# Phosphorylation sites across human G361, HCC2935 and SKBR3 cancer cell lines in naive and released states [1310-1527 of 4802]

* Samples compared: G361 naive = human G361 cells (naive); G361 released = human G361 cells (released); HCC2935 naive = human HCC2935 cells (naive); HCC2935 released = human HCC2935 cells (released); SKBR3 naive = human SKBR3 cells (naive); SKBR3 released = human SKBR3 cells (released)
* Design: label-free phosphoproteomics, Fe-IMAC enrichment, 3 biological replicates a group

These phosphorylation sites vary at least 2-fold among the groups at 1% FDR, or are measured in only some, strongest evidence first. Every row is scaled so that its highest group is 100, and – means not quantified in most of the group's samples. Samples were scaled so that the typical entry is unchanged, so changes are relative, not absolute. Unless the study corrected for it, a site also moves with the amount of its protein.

gene	site	accession	G361 naive	G361 released	HCC2935 naive	HCC2935 released	SKBR3 naive	SKBR3 released
MPHOSPH8	S51	Q99549	100	83	–	23	39	39
TLE1	T312	Q04724	50	52	100	56	22	35
CDK18	S14	Q07002	82	59	31	49	100	98
CCDC86	S58	Q9H6F5	74	76	25	25	87	100
CCDC6	S240	Q16204	30	27	95	100	80	86
MRPL9	S264	Q9BYD2	100	95	–	–	20	22
SETD2	T1853	Q9BYW2	100	93	30	24	50	61
ATXN1	S775	P54253	26	25	100	83	82	60
FXYD3	T76	Q14802	–	–	17	26	87	100
CLK2	S50	P49760	100	93	21	24	34	32
CEP131	S150	Q9UPN4	–	15	100	86	36	23
IRS2	S594	Q9Y4H2	100	55	6	–	–	–
TNKS1BP1	S1545	Q9C0C2	8	7	71	69	100	70
EI24	S46	O14681	–	–	–	9	37	100
DOP1B	S681	Q9Y3R5	–	–	–	10	–	100
ARHGAP31	S629	Q2M1Z3	100	94	–	16	–	–
TNKS1BP1	S601	Q9C0C2	32	28	91	100	96	92
GATAD2B	T120	Q8WXI9	100	91	16	10	50	80
DIAPH3	S1093	Q9NSV4	18	20	100	77	37	49
COBLL1	S438	Q53SF7	–	–	68	100	19	17
RPS21	S65	P63220	–	–	9	–	68	100
TSC2	S981	P49815	–	–	100	93	21	28
ANLN	S65	Q9NQW6	15	20	100	58	32	38
SRRM2	S883	Q9UQ35	80	100	24	23	33	20
WDR20	S491	Q8TBZ3	39	26	60	77	100	97
SLK	S565	Q9H2G2	14	–	31	6	53	100
EVA1A	S114	Q9H8M9	20	18	79	100	–	–
AAK1	S637	Q2M2I8	68	52	54	100	14	13
CTTNBP2NL	S488	Q9P2B4	98	74	100	92	32	27
PFDN4	S125	Q9NQP4	29	22	41	80	32	100
OPTN	S198	Q96CV9	96	100	21	19	7	9
TTYH3	S522	Q9C0H2	90	100	7	–	–	–
FCHO2	S394	Q0JRZ9	23	20	84	100	48	35
SNX12	S73	Q9UMY4	29	22	82	100	52	56
ARFGEF3	S1991	Q5TH69	–	–	36	34	100	56
ENAH	T464	Q8N8S7	–	–	12	12	77	100
RPS6KB2	S423	Q9UBS0	25	23	78	100	62	64
TMPO	S385	P42167	22	26	40	24	100	87
PLD1	S629	Q13393	98	100	63	72	41	21
ACLY	S455	P53396	20	21	25	27	100	77
ADNP	S98	Q9H2P0	56	63	23	–	94	100
SNTB2	S110	Q13425	80	70	75	100	27	24
HNRNPUL2	T165	Q1KMD3	26	56	98	100	24	6
NSUN2	S743	Q08J23	53	60	91	100	20	35
PTMA	S2	P06454	100	28	26	50	10	84
EXOC8	S19	Q8IYI6	22	24	77	100	41	35
RSL1D1	S392	O76021	–	12	31	36	68	100
PPP1R7	S12	Q15435	–	24	91	100	15	25
RBL1	S1041	P28749	–	25	46	35	84	100
PLEC	S4626	Q15149	–	11	92	100	45	87
RICTOR	T1103	Q6R327	91	100	45	60	–	18
CARMIL1	S1360	Q5VZK9	–	8	84	100	44	86
CUSTOS	S138	Q96C57	94	100	19	–	20	19
PPP1R3D	S77	O95685	32	47	18	16	81	100
STX7	S129	O15400	64	100	16	19	36	30
SEC31A	S527	O94979	92	100	17	65	52	47
MCRIP1	S21	C9JLW8	100	81	84	69	18	39
AHNAK	S93	Q09666	27	23	68	100	84	91
MAST3	S728	O60307	100	67	15	34	11	–
NHSL1	S328	Q5SYE7	100	100	38	31	23	33
MAP1A	S667	P78559	96	100	21	19	–	–
MIDEAS	S923	Q6PJG2	21	23	31	14	79	100
PLEKHA6	S842	Q9Y2H5	–	–	10	–	100	86
CHTF18	T51	Q8WVB6	21	19	81	66	85	100
TRIM2	S459	Q9C040	18	14	80	100	–	–
FLNC	S2233	Q14315	57	41	38	100	–	–
TTF1	S872	Q15361	100	56	17	–	20	–
TFE3	S556	P19532	27	21	84	100	25	27
NHSL1	S1233	Q5SYE7	100	87	36	21	40	41
SUCO	S1073	Q9UBS9	–	17	–	–	65	100
TMBIM1	S81	Q969X1	25	28	76	83	95	100
POLR1F	S328	Q3B726	93	100	15	14	30	86
PIK3C2A	S259	O00443	100	90	39	67	58	27
MTCH1	S381	Q9NZJ7	30	24	23	30	72	100
ZNF800	S426	Q2TB10	–	–	–	13	89	100
PLEKHH2	S202	Q8IVE3	100	78	12	–	–	–
ITPRID2	S1152 and/or T1158	P28290	–	–	100	–	–	14
SHC1	S139	P29353	25	23	33	33	100	95
COPRS	S66	Q9NQ92	98	100	60	52	26	30
DCP1B	S147	Q8IZD4	34	–	–	100	11	19
CENPF	S1651	P49454	38	19	42	39	100	74
PHLDB1	S563	Q86UU1	56	54	60	100	29	22
DBNL	S283	Q9UJU6	33	28	100	87	98	86
PATL1	S179	Q86TB9	100	67	–	21	47	23
COIL	S566	P38432	100	79	39	47	–	15
PRRC2B	S613	Q5JSZ5	55	53	91	100	28	33
FAM83H	S513	Q6ZRV2	13	12	–	79	100	52
TOM1L1	S323	O75674	76	67	91	100	27	33
TP53BP2	S480	Q13625	29	27	100	88	15	24
STX12	S142	Q86Y82	100	95	27	43	57	69
RAB10	T73	P61026	21	17	100	67	–	–
PI4K2B	S17	Q8TCG2	26	26	71	100	51	45
ADCY3	S525	O60266	99	100	77	–	14	–
CCDC88C	S1887	Q9P219	26	14	–	–	–	100
CARHSP1	T23	Q9Y2V2	17	18	100	–	82	76
ABI2	S227	Q9NYB9	100	100	–	42	36	28
ARHGEF1	S863	Q92888	100	86	77	–	39	20
BAHD1	S184	Q8TBE0	43	34	28	19	83	100
CDK12	S334	Q9NYV4	32	32	25	21	78	100
C6orf132	T681	Q5T0Z8	–	–	100	82	21	–
MYO18A	S149	Q92614	16	10	–	21	–	100
RBBP8	S327	Q99708	17	–	100	89	–	24
RAB11FIP1	S496	Q6WKZ4	9	11	74	100	59	63
CTNND1	S346	O60716	13	13	100	84	16	14
PDZD8	S967	Q8NEN9	26	27	100	99	27	19
MAP2	T1631	P11137	5	4	63	100	–	–
PDHA1/PDHA2	S300	P08559	20	20	–	17	100	81
MFF	S157	Q9GZY8	73	100	65	77	26	26
SKA3	S155	Q8IX90	100	84	69	51	28	30
MAP1B	S2271	P46821	24	22	86	100	–	–
SH3RF1	S304	Q7Z6J0	27	11	80	100	43	48
PPL	S1670	O60437	–	–	79	100	18	–
PFKL	S775	P17858	17	13	66	59	100	93
MICAL3	S1704	Q7RTP6	51	49	100	97	38	31
MAL2	S2	Q969L2	–	–	12	15	89	100
MYO9B	S1290	Q13459	100	90	30	29	39	36
COL17A1	S148	Q9UMD9	–	3	94	100	–	–
KLC4	S590	Q9NSK0	25	22	78	100	24	25
MFSD6	T10	Q6ZSS7	22	20	85	100	51	66
RAB11FIP4	S527	Q86YS3	–	100	37	47	19	28
PAXX	S148	Q9BUH6	27	19	57	56	85	100
CCDC86	S18	Q9H6F5	100	80	28	41	93	92
CHLSN	S59	Q9BRJ6	100	99	–	23	26	–
ADD3	S42	Q9UEY8	89	100	51	–	22	–
ERBIN	S1133	Q96RT1	19	9	59	60	87	100
PEX10	S261	O60683	13	–	–	21	59	100
MELK	S498	Q14680	–	15	73	–	100	88
CDK12	S332 and/or S333	Q9NYV4	30	42	24	18	72	100
MSH6	S43	P52701	71	100	52	–	12	17
FAM53B	S268	Q14153	68	100	19	14	–	–
FAM83H	S870	Q6ZRV2	17	18	100	88	–	–
KIFC1	S6	Q9BW19	18	26	81	61	92	100
NOLC1	S397	Q14978	33	28	45	28	100	92
SPTBN1	S2169	Q01082	70	83	100	61	25	25
CDK18	S89	Q07002	40	33	19	–	75	100
UBR5	S2241	O95071	59	100	9	–	20	19
EIF4G3	S232	O43432	100	89	28	39	31	29
SH3BP5L	S49	Q7L8J4	23	24	–	100	17	64
CCDC86	S47	Q9H6F5	99	88	30	26	91	100
HSPB1	S82	P04792	47	57	25	28	100	77
ADGRE5	S831	P48960	24	21	–	–	100	85
AHNAK	S5857	Q09666	14	8	34	46	84	100
HDAC4	S467	P56524	100	76	–	–	9	–
PCF11	S511	O94913	30	33	100	90	41	52
PRPF40B	S764	Q6NWY9	81	58	23	19	100	75
UPP1	S61	Q16831	100	85	–	20	–	–
EPB41L1	S578	Q9H4G0	–	–	69	100	9	–
APBB2	S123	Q92870	–	19	100	97	60	55
PRAG1	S907	Q86YV5	–	–	68	100	20	25
SGO1	S256	Q5FBB7	26	31	35	25	72	100
CEP170B	S829	Q9Y4F5	–	17	100	74	–	–
SGTA	S77	O43765	100	73	46	34	34	25
TACC3	S317	Q9Y6A5	19	17	100	98	–	84
EMD	S49	P50402	99	100	32	27	89	75
NCKAP1	S638	Q9Y2A7	30	36	18	–	100	–
PRKD1	S205	Q15139	100	74	10	–	–	–
MOB1A/MOB1B	T35	Q9H8S9	39	34	66	100	15	19
MYO9B	S1267	Q13459	100	88	17	16	26	40
PTPDC1	S394	A2A3K4	100	71	17	27	29	31
PRKCA	S319	P17252	–	–	68	100	27	20
DENND4C	S973	Q5VZ89	–	12	46	–	100	88
ARHGAP12	T231	Q8IWW6	68	61	100	100	22	22
ETFB	T194	P38117	86	100	33	–	15	–
NHSL3	S979	Q9P206	23	22	89	100	96	77
CNP	S170	P09543	28	26	27	30	100	54
TNKS1BP1	S1383	Q9C0C2	16	6	13	16	88	100
CLK1	S140	P49759	100	100	56	58	22	35
MYO18A	S83	Q92614	20	–	29	26	100	–
ARVCF	S915	O00192	31	20	87	100	–	–
ZNF768	S83	Q9H5H4	100	58	33	30	36	37
PPFIA3	S683	O75145	98	100	27	29	53	56
PRKAG2	S196	Q9UGJ0	77	100	–	18	–	–
JPT1	S71	Q9UK76	16	19	100	–	43	–
TNIK	S701	Q9UKE5	–	–	56	100	40	17
DDX3X/DDX3Y	S594	O00571	24	25	75	66	100	91
TEX2	S196	Q8IWB9	16	18	24	20	65	100
CD99	S168	P14209	–	16	85	100	–	–
NFKB2	S222	Q00653	–	10	100	91	60	39
RAP1GAP2	S507	Q684P5	–	–	100	85	23	32
MEF2A	S235	Q02078	100	66	42	–	18	–
ARHGEF5	S1004	Q12774	–	–	71	100	28	24
ABLIM3	S388	O94929	–	15	–	100	–	–
SOX10	S8	P56693	100	58	–	–	10	–
TINF2	S295	Q9BSI4	24	26	–	57	99	100
SPICE1	T235	Q8N0Z3	100	68	–	–	–	15
CASP2	S340	P42575	20	19	100	62	25	54
KMT2B	T2083	Q9UMN6	100	80	28	29	37	45
GRK2	S670	P25098	21	17	20	21	85	100
IRS1	S1078	P35568	35	28	100	78	–	–
NCOA3	S857	Q9Y6Q9	22	29	22	24	71	100
SSH2	S1227	Q76I76	32	28	–	100	95	83
PIK3C2B	S155	O00750	29	27	72	81	100	75
EVL	S331	Q9UI08	23	18	81	100	–	–
MPZL1	S210	O95297	27	33	100	88	47	42
YWHAQ/YWHAB/SFN/…	S45	P27348	–	100	25	27	–	14
IQSEC2	S1143	Q5JU85	11	–	100	–	–	–
LMNA	S301	P02545	34	24	88	100	27	23
BAHCC1	S2110	Q9P281	100	80	16	–	–	–
MTSS2	S601	Q765P7	100	84	23	29	64	55
BCKDHA	S347	P12694	27	14	37	55	100	57
NOM1	S139	Q5C9Z4	90	100	22	12	21	19
MEPCE	T213	Q7L2J0	100	91	27	31	28	31
CDC25C	S168	P30307	–	17	100	88	67	–
CBLB	S614	Q13191	14	15	100	54	–	–
LATS1	S278	O95835	29	21	33	49	100	89
VCPIP1	S768	Q96JH7	80	100	23	23	30	28
GRHL1	T208	Q9NZI5	–	–	47	22	100	78
LIMK1	S310	P53667	–	100	67	66	30	26
NCKAP5L	S767	Q9HCH0	100	86	–	–	30	23
NPM1	S254	P06748	21	26	46	42	100	97
STXBP5	S759	Q5T5C0	16	22	–	–	57	100
AHNAK	S5739	Q09666	9	9	25	28	81	100
DENND4C	S1225	Q5VZ89	20	18	39	26	100	67
PLEKHA5	T576	Q9HAU0	97	100	20	23	–	–
GATAD2B	S122	Q8WXI9	83	87	9	26	94	100
IRF2BPL	S659	Q9H1B7	100	17	69	41	11	14
CAP2	S301	P40123	–	22	–	–	100	77
SHROOM3	S970	Q8TF72	–	–	71	100	30	30